## Proteins of laser-microdissected human hippocampal neurons with granulovacuolar degeneration, with tangles, and from healthy controls

Individual pyramidal neurons were cut by laser microdissection from post-mortem hippocampus (CA1 and subiculum). Neurons from Alzheimer's disease cases were picked either by granular casein kinase 1δ staining, which marks granulovacuolar degeneration (GVD), or by AT8 staining for phosphorylated tau, which marks neurofibrillary tangles. Control neurons came from cognitively healthy donors without these lesions. GVD consists of autophagy-related vacuoles with dense granules and is thought to precede tangle formation.

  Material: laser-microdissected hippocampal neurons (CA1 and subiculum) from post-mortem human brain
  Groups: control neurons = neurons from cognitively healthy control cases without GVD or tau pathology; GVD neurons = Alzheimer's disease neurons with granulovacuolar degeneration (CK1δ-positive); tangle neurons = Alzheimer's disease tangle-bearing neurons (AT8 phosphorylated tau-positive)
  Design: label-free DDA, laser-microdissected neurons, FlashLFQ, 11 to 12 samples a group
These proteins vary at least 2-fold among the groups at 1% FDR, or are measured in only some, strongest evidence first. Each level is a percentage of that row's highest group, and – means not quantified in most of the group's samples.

symbol,control neurons,GVD neurons,tangle neurons
UBB,22,60,100
CHMP1A,23,100,67
GFAP,25,78,100
APP,33,64,100
MAPT,36,55,100
PGAM1,37,97,100
RPS3A,100,89,44
HSPB1,43,73,100
SSBP1,48,82,100
CLU,50,93,100

Tau (MAPT), amyloid precursor protein, polyubiquitin-B, HSPB1 and clusterin rise from control to GVD to tangle-bearing neurons. The ESCRT-III protein CHMP1A peaks in GVD neurons, and the ribosomal protein RPS3A is lowest in tangle-bearing neurons. GFAP is highest in diseased samples, which likely reflects reactive astrocyte processes caught in the dissected material rather than neuronal protein; the control donors were also somewhat younger than the Alzheimer's cases, and some neurons in each diseased group may carry both lesions.